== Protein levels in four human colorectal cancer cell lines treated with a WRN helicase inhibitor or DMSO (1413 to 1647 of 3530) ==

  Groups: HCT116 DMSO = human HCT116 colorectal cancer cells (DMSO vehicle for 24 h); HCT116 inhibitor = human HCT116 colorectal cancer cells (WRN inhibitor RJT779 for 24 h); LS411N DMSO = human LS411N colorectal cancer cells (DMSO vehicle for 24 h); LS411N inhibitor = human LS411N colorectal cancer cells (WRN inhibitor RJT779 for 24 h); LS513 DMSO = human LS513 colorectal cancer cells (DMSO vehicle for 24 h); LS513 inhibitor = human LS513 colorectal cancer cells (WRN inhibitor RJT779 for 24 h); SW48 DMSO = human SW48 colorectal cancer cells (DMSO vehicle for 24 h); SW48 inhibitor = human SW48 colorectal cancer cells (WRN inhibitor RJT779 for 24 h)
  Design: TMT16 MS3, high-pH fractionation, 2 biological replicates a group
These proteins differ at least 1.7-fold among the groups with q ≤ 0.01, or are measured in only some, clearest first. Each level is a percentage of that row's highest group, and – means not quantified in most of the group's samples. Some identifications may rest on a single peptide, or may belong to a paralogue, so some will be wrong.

gene_name	protein	HCT116 DMSO	HCT116 inhibitor	LS411N DMSO	LS411N inhibitor	LS513 DMSO	LS513 inhibitor	SW48 DMSO	SW48 inhibitor
RAB24	Ras-related protein Rab-24	26	23	82	100	51	49	58	65
NFIB	Nuclear factor 1 B-type	25	14	89	100	46	32	74	98
SLC9A1	Sodium/hydrogen exchanger 1	26	31	52	57	57	47	92	100
JUNB	Transcription factor JunB	77	86	29	30	27	31	69	100
ZNFX1	NFX1-type zinc finger-containing protein 1	78	100	26	21	72	73	42	50
METTL15	12S rRNA N(4)-cytidine methyltransferase METTL15	79	100	27	29	44	50	32	31
EPB41L4B	Band 4.1-like protein 4B	43	47	73	72	98	100	27	30
FANCI	Fanconi anemia group I protein	96	89	41	41	100	100	29	25
TECR	Very-long-chain enoyl-CoA reductase	53	48	99	100	95	92	50	35
TMEM30B	Cell cycle control protein 50B	–	–	36	30	100	79	17	14
WRNIP1	ATPase WRNIP1	91	85	60	67	31	32	92	100
SOWAHC	Ankyrin repeat domain-containing protein SOWAHC	52	44	27	33	93	100	39	29
ALS2CL	ALS2 C-terminal-like protein	19	20	28	16	82	100	17	13
SLC12A7	Solute carrier family 12 member 7	31	35	100	98	71	71	37	38
SLC35F2	Solute carrier family 35 member F2	93	87	41	43	24	24	100	90
MEST	Mesoderm-specific transcript homolog protein	35	33	100	90	15	17	13	40
GTF2I	General transcription factor II-I	35	40	36	35	35	36	100	95
FLOT2	Flotillin-2	34	35	96	100	57	57	44	44
CASP6	Caspase-6	34	30	54	62	83	78	100	89
DOP1B	Protein DOP1B	52	53	98	99	100	99	36	36
MAN1B1	Endoplasmic reticulum mannosyl-oligosaccharide 1,2-alpha-mannosidase	33	31	34	42	97	100	69	64
SPDL1	Protein Spindly	95	85	79	100	18	29	40	28
TRIM47	E3 ubiquitin-protein ligase TRIM47	100	73	51	55	26	25	59	57
DNM1	Dynamin-1	23	30	27	28	27	28	100	90
ILVBL	2-hydroxyacyl-CoA lyase 2	49	45	33	32	100	94	43	34
ALAD	Delta-aminolevulinic acid dehydratase	26	27	88	70	100	95	57	62
TM9SF3	Transmembrane 9 superfamily member 3	17	16	25	35	93	100	52	35
LACTB	Serine beta-lactamase-like protein LACTB, mitochondrial	28	31	46	61	99	100	71	76
MCUB	Calcium uniporter regulatory subunit MCUb, mitochondrial	31	26	55	70	28	31	100	97
FAM114A1	Protein NOXP20	85	85	30	40	50	57	100	94
PITPNC1	Cytoplasmic phosphatidylinositol transfer protein 1	100	77	21	18	24	26	26	31
CERS6	Ceramide synthase 6	47	50	41	45	94	100	31	32
AP1S1	AP-1 complex subunit sigma-1A	25	30	41	49	94	100	54	52
UBAP2	Ubiquitin-associated protein 2	67	78	88	84	100	93	27	26
C6orf136	Uncharacterized protein C6orf136	15	37	38	35	51	25	100	92
AXIN2	Axin-2	30	33	46	45	61	65	100	96
LIMA1	LIM domain and actin-binding protein 1	36	37	29	32	96	100	30	36
ING4	Inhibitor of growth protein 4	24	28	97	91	39	39	82	100
TAOK3	Serine/threonine-protein kinase TAO3	37	37	29	32	92	100	39	37
PCYOX1L	Prenylcysteine oxidase 1-like	65	70	100	71	16	20	62	69
DPP8	Dipeptidyl peptidase 8	42	37	79	100	60	61	19	20
NEO1	Neogenin	30	26	100	100	57	53	47	36
SFXN3	Sideroflexin-3	24	38	34	28	96	100	89	94
FOXP4	Forkhead box protein P4	37	34	97	100	73	68	28	31
ESRP2	Epithelial splicing regulatory protein 2	74	82	32	34	100	89	59	65
NAPRT	Nicotinate phosphoribosyltransferase	72	82	32	24	98	100	75	79
TTYH3	Protein tweety homolog 3	24	41	59	70	83	54	73	100
HPSE	Heparanase	39	51	76	83	31	28	94	100
UFM1	Ubiquitin-fold modifier 1	28	27	92	87	91	100	63	58
OTUD3	OTU domain-containing protein 3	53	66	99	100	29	27	34	35
MLYCD	Malonyl-CoA decarboxylase, mitochondrial	31	32	86	93	100	97	76	78
NTPCR	Cancer-related nucleoside-triphosphatase	31	45	42	39	100	100	56	78
DUSP4	Dual specificity protein phosphatase 4	90	100	20	20	35	33	45	42
NUCKS1	Nuclear ubiquitous casein and cyclin-dependent kinase substrate 1	45	45	35	19	79	85	81	100
ANKS4B	Ankyrin repeat and SAM domain-containing protein 4B	19	22	100	68	81	55	22	25
EMC4	ER membrane protein complex subunit 4	35	35	58	56	79	100	31	32
DERA	Deoxyribose-phosphate aldolase	37	36	100	91	74	72	53	48
CHMP4C	Charged multivesicular body protein 4c	30	32	44	56	25	45	100	96
NRP1	Neuropilin-1	100	98	69	87	82	95	16	22
TOP1	DNA topoisomerase 1	89	100	52	49	29	28	39	43
SPNS1	Protein spinster homolog 1	50	51	17	29	73	69	91	100
LTBP4	Latent-transforming growth factor beta-binding protein 4	100	97	21	22	46	47	40	40
LYRM1	LYR motif-containing protein 1	25	30	41	40	100	84	30	36
NCALD	Neurocalcin-delta	95	90	29	24	39	43	81	100
BRD3	Bromodomain-containing protein 3	57	46	24	30	92	100	49	55
SELENOO	Protein adenylyltransferase SelO, mitochondrial	56	63	26	24	71	69	100	95
LAMA3	Laminin subunit alpha-3	21	35	36	36	61	55	81	100
MANEA	Glycoprotein endo-alpha-1,2-mannosidase	46	36	100	88	30	22	48	41
CDK11A	Cyclin-dependent kinase 11A	82	100	67	60	50	47	20	28
PEX16	Peroxisomal membrane protein PEX16	42	47	51	51	100	96	31	31
HSD11B2	11-beta-hydroxysteroid dehydrogenase type 2	18	21	38	32	91	71	100	100
SEC61A1	Protein transport protein Sec61 subunit alpha isoform 1	31	36	40	58	53	51	97	100
STK3	Serine/threonine-protein kinase 3	96	100	37	29	26	19	43	47
TMEM97	Sigma intracellular receptor 2	30	32	67	100	74	82	75	78
DNAJC16	DnaJ homolog subfamily C member 16	100	83	52	48	64	70	37	25
FAM210A	Protein FAM210A	87	100	24	34	68	75	67	62
PNKD	Probable thioesterase PNKD	45	42	57	45	100	87	14	25
TPM3	Tropomyosin alpha-3 chain	39	43	36	33	96	100	34	36
C6orf132	Uncharacterized protein C6orf132	30	25	48	53	100	87	89	96
BIN1	Myc box-dependent-interacting protein 1	33	38	100	86	46	40	31	34
CCDC117	Coiled-coil domain-containing protein 117	58	65	80	59	27	31	100	85
KIF11	Kinesin-like protein KIF11	29	39	70	100	16	14	37	42
CDC42EP4	Cdc42 effector protein 4	83	80	100	92	63	68	35	27
SLC27A2	Long-chain fatty acid transport protein 2	30	31	100	97	68	73	70	59
KLF5	Krueppel-like factor 5	21	24	58	62	87	96	100	89
HP1BP3	Heterochromatin protein 1-binding protein 3	77	73	59	58	36	25	100	100
HOOK3	Protein Hook homolog 3	71	75	27	27	56	61	100	90
ACO2	Aconitate hydratase, mitochondrial	32	36	100	94	81	75	59	68
CTNNB1	Catenin beta-1	37	43	54	51	100	91	30	30
RAB36	Ras-related protein Rab-36	37	34	21	29	100	77	50	47
TDRKH	Tudor and KH domain-containing protein	29	37	25	32	100	99	62	54
NCOA7	Nuclear receptor coactivator 7	50	49	100	94	35	27	92	70
CD63	CD63 antigen	22	23	100	82	51	36	28	18
STIP1	Stress-induced-phosphoprotein 1	100	94	68	67	33	37	50	46
SUPV3L1	ATP-dependent RNA helicase SUPV3L1, mitochondrial	31	27	43	50	34	37	95	100
RAB3A	Ras-related protein Rab-3A	63	64	29	29	21	27	96	100
DDX47	Probable ATP-dependent RNA helicase DDX47	97	100	80	75	38	37	55	58
NKD2	Protein naked cuticle homolog 2	39	35	34	38	94	100	23	21
ZNF689		39	34	100	72	30	27	48	44
SLC25A33	Solute carrier family 25 member 33	73	84	95	100	28	23	67	69
SRPK1	SRSF protein kinase 1	100	99	28	33	100	99	96	98
HPRT1	Hypoxanthine-guanine phosphoribosyltransferase	56	52	100	99	29	27	63	56
IFI27L2	Interferon alpha-inducible protein 27-like protein 2	24	17	20	38	100	86	78	71
TUBB2A	Tubulin beta-2A chain	100	98	23	35	53	57	92	90
STK11IP	Serine/threonine-protein kinase 11-interacting protein	43	38	35	31	98	100	57	56
SKA3	Spindle and kinetochore-associated protein 3	84	90	82	100	55	57	31	23
GXYLT1	Glucoside xylosyltransferase 1	34	37	76	75	92	100	39	38
FLYWCH2	FLYWCH family member 2	94	100	49	45	32	31	66	80
NBDY	Negative regulator of P-body association	96	100	49	35	29	30	93	93
HACD3	Very-long-chain (3R)-3-hydroxyacyl-CoA dehydratase 3	27	26	94	100	41	46	50	34
GALM	Galactose mutarotase	97	93	30	28	66	65	100	97
NOXO1	NADPH oxidase organizer 1	26	27	97	66	84	100	21	–
GNS	N-acetylglucosamine-6-sulfatase	29	30	36	37	93	100	51	53
ALDH16A1	Aldehyde dehydrogenase family 16 member A1	32	36	100	92	75	66	60	48
COLGALT2	Procollagen galactosyltransferase 2	31	35	75	100	35	41	35	31
KBTBD11	Kelch repeat and BTB domain-containing protein 11	55	42	97	100	30	27	87	89
EXOC4	Exocyst complex component 4	35	39	83	97	100	100	88	78
PMVK	Phosphomevalonate kinase	34	33	49	60	98	100	77	69
HSPA13	Heat shock 70 kDa protein 13	65	58	40	44	30	32	100	90
SMN2		88	100	44	34	22	26	40	51
COQ8A	Atypical kinase COQ8A, mitochondrial	28	35	58	50	92	100	73	90
SZT2	KICSTOR complex protein SZT2	31	31	92	100	96	90	30	33
IKBKB	Inhibitor of nuclear factor kappa-B kinase subunit beta	35	38	74	73	95	100	75	72
EDAR	Tumor necrosis factor receptor superfamily member EDAR	39	29	24	30	68	72	100	62
SHCBP1	SHC SH2 domain-binding protein 1	66	100	39	44	15	18	31	39
THUMPD2	U6 snRNA (guanine-N(2))-methyltransferase THUMPD2	32	31	40	54	67	95	100	95
RHBDF2	Inactive rhomboid protein 2	93	100	36	32	61	83	30	46
CPTP	Ceramide-1-phosphate transfer protein	25	25	49	57	100	100	86	86
BCAT2	Branched-chain-amino-acid aminotransferase, mitochondrial	30	43	56	49	25	24	92	100
TIFA	TRAF-interacting protein with FHA domain-containing protein A	48	50	26	30	20	25	100	63
FCSK	L-fucose kinase	24	28	50	51	100	95	44	51
BDH2	Dehydrogenase/reductase SDR family member 6	22	23	43	50	31	38	100	92
ISG20	Interferon-stimulated gene 20 kDa protein	32	28	100	86	20	20	14	–
GDI2	Rab GDP dissociation inhibitor beta	43	41	100	93	90	98	67	55
LAMTOR3	Ragulator complex protein LAMTOR3	39	19	30	67	87	100	79	86
GTF2H4	General transcription factor IIH subunit 4	78	86	69	56	34	38	88	100
RAD51AP1	RAD51-associated protein 1	88	84	100	97	29	25	31	15
CMBL	Carboxymethylenebutenolidase homolog	48	61	61	60	27	30	68	100
LARP4B	La-related protein 4B	90	100	67	64	48	46	27	30
EPS8L2	Epidermal growth factor receptor kinase substrate 8-like protein 2	49	72	37	37	100	99	68	100
MFSD9	Major facilitator superfamily domain-containing protein 9	27	31	26	32	71	100	22	21
ABR	Active breakpoint cluster region-related protein	39	31	52	58	97	100	91	75
ABRACL	Costars family protein ABRACL	37	26	95	100	79	85	64	63
MAPK3	Mitogen-activated protein kinase 3	38	37	34	31	100	98	45	41
MYBBP1A	Myb-binding protein 1A	59	64	68	67	39	36	93	100
TLNRD1	Talin rod domain-containing protein 1	16	32	76	100	28	21	27	52
SH3BGRL3	SH3 domain-binding glutamic acid-rich-like protein 3	27	35	39	37	99	100	69	66
RBP2	Retinol-binding protein 2	17	–	–	–	100	96	14	–
COG2	Conserved oligomeric Golgi complex subunit 2	33	32	35	35	100	97	36	40
IMPA2	Inositol monophosphatase 2	24	27	91	100	38	37	28	29
RNF166	E3 ubiquitin-protein ligase RNF166	90	100	36	38	28	19	62	63
THBS1	Thrombospondin-1	17	15	28	37	88	100	16	–
TPT1	Translationally-controlled tumor protein	95	92	88	80	98	100	41	37
BAG3	BAG family molecular chaperone regulator 3	89	100	75	67	32	36	35	35
SERPINB8	Serpin B8	25	28	31	36	85	100	74	72
SLC27A4	Long-chain fatty acid transport protein 4	44	46	49	45	100	97	34	33
AARS2	Alanine--tRNA ligase, mitochondrial	30	30	57	56	42	42	88	100
ULBP2	UL16-binding protein 2	82	94	49	52	21	28	90	100
KRI1	Protein KRI1 homolog	84	100	65	61	28	27	68	80
PFKP	ATP-dependent 6-phosphofructokinase, platelet type	100	98	67	65	32	33	63	62
CPPED1	Serine/threonine-protein phosphatase CPPED1	37	32	73	92	85	100	30	23
PLEKHO2	Pleckstrin homology domain-containing family O member 2	100	100	86	71	32	25	95	98
ZMYM4	Zinc finger MYM-type protein 4	97	100	18	40	43	38	51	29
ARHGAP42	Rho GTPase-activating protein 42	41	40	65	64	91	100	33	30
RFC4	Replication factor C subunit 4	100	99	49	47	35	34	64	65
FDPS	Farnesyl pyrophosphate synthase	37	39	29	36	100	99	40	39
PLEKHA2	Pleckstrin homology domain-containing family A member 2	19	35	60	41	87	100	41	34
MEAK7	MTOR-associated protein MEAK7	26	30	74	72	100	95	54	61
IFNGR1	Interferon gamma receptor 1	31	29	31	42	100	91	34	31
CKAP2L	Cytoskeleton-associated protein 2-like	53	91	58	100	19	21	23	18
PLEKHG4	Puratrophin-1	45	40	73	73	24	39	100	91
RPS6KA5	Ribosomal protein S6 kinase alpha-5	96	100	61	60	31	27	65	69
PRKACG	cAMP-dependent protein kinase catalytic subunit gamma	66	74	27	15	73	81	100	94
UPP1	Uridine phosphorylase 1	21	24	99	100	22	34	24	21
PRKCD	Protein kinase C delta type	93	100	65	63	44	43	34	35
UNC13B	Protein unc-13 homolog B	27	30	32	34	100	100	39	38
HS1BP3	HCLS1-binding protein 3	45	45	32	29	59	68	91	100
INPP5F	Phosphatidylinositide phosphatase SAC2	100	94	36	33	36	39	49	45
M6PR	Cation-dependent mannose-6-phosphate receptor	39	43	100	94	37	38	48	39
COQ3	Ubiquinone biosynthesis O-methyltransferase, mitochondrial	30	33	57	48	45	51	100	100
DHX29	ATP-dependent RNA helicase DHX29	81	72	54	61	92	100	42	36
TFAM	Transcription factor A, mitochondrial	49	47	33	31	76	70	100	97
COG3	Conserved oligomeric Golgi complex subunit 3	34	35	39	41	100	99	42	37
KDM5B	Lysine-specific demethylase 5B	73	100	21	34	72	63	62	78
TEP1	Telomerase protein component 1	47	43	44	53	79	100	27	23
TMEM168	Transmembrane protein 168	28	34	49	48	100	96	62	54
ZNF609	Zinc finger protein 609	78	82	24	49	69	61	100	99
NUSAP1	Nucleolar and spindle-associated protein 1	55	100	72	98	16	20	40	51
SGSM1	Small G protein signaling modulator 1	99	100	23	20	45	55	30	42
PCBD1	Pterin-4-alpha-carbinolamine dehydratase	18	19	57	100	19	20	82	61
COX7A2L	Cytochrome c oxidase subunit 7A2-like, mitochondrial	37	36	27	37	92	100	47	35
MARCKSL1	MARCKS-related protein	37	31	100	92	58	51	47	46
KIF24	Kinesin-like protein KIF24	28	34	66	100	73	73	27	21
RECQL4	ATP-dependent DNA helicase Q4	100	85	36	36	33	34	27	18
PHLDA3	Pleckstrin homology-like domain family A member 3	23	28	21	26	75	81	57	100
MCM10	Protein MCM10 homolog	100	96	97	69	24	32	34	37
CEP170B	Centrosomal protein of 170 kDa protein B	34	44	37	35	46	48	78	100
MICU1	Calcium uptake protein 1, mitochondrial	31	34	50	56	49	43	100	88
PRDX4	Peroxiredoxin-4	46	50	100	72	34	24	46	37
TMX3	Protein disulfide-isomerase TMX3	28	25	26	36	96	100	40	32
PPL	Periplakin	35	39	31	37	93	100	23	22
GLS	Glutaminase kidney isoform, mitochondrial	34	38	80	77	100	98	64	72
CASP3	Caspase-3	32	32	100	92	83	90	63	68
GFOD1	Glucose-fructose oxidoreductase domain-containing protein 1	28	21	82	49	41	37	81	100
HSDL1	Inactive hydroxysteroid dehydrogenase-like protein 1	94	100	28	33	35	35	66	61
ATP6V1F	V-type proton ATPase subunit F	76	76	39	33	94	93	84	100
TRIM21	E3 ubiquitin-protein ligase TRIM21	49	52	32	34	100	100	32	33
GAPDH	Glyceraldehyde-3-phosphate dehydrogenase	57	56	100	89	57	55	38	35
C12orf57	Protein C10	71	70	100	93	26	26	69	71
PLS3	Plastin-3	100	96	33	30	72	66	70	63
HSD17B12	Very-long-chain 3-oxoacyl-CoA reductase	34	34	80	100	79	77	50	45
TNIP2	TNFAIP3-interacting protein 2	26	30	40	36	96	100	28	40
SLFN5	Schlafen family member 5	77	80	33	33	100	98	51	48
C4orf36	Uncharacterized protein C4orf36	44	59	40	40	69	100	58	21
KIZ	Centrosomal protein kizuna	16	–	–	19	88	100	–	20
CD47	Leukocyte surface antigen CD47	36	18	80	100	65	66	64	62
NCEH1	Neutral cholesterol ester hydrolase 1	34	35	83	74	100	88	46	44
PATL1	Protein PAT1 homolog 1	42	38	100	96	77	77	86	84
PAIP2	Polyadenylate-binding protein-interacting protein 2	95	100	53	40	44	55	16	18
ARID4A	AT-rich interactive domain-containing protein 4A	26	32	84	100	40	35	78	77
GOLGA1	Golgin subfamily A member 1	30	25	44	43	94	100	59	56
PPA2	Inorganic pyrophosphatase 2, mitochondrial	33	36	100	82	53	53	62	63
SECISBP2	Selenocysteine insertion sequence-binding protein 2	52	51	29	22	82	100	65	54
HPCAL4	Hippocalcin-like protein 4	79	100	31	42	25	47	50	59
ARFGEF1	Brefeldin A-inhibited guanine nucleotide-exchange protein 1	34	34	67	78	100	99	40	39
PAFAH2	Platelet-activating factor acetylhydrolase 2, cytoplasmic	32	24	37	35	98	100	37	36
UBE2S	Ubiquitin-conjugating enzyme E2 S	73	88	73	100	20	23	35	38
ACACA	Acetyl-CoA carboxylase 1	100	97	50	53	56	59	36	33
TM7SF3	Transmembrane 7 superfamily member 3	22	27	95	98	77	78	67	100
RRP9	U3 small nucleolar RNA-interacting protein 2	97	100	85	82	38	32	49	62
TRIML2	Probable E3 ubiquitin-protein ligase TRIML2	88	100	33	16	37	26	19	26
CRLF3	Cytokine receptor-like factor 3	100	98	92	92	35	37	77	80
CHTF8	Chromosome transmission fidelity protein 8 homolog	100	96	43	42	34	30	57	49
UGDH	UDP-glucose 6-dehydrogenase	34	38	49	49	100	98	86	81
IPO8	Importin-8	37	38	88	100	37	39	31	31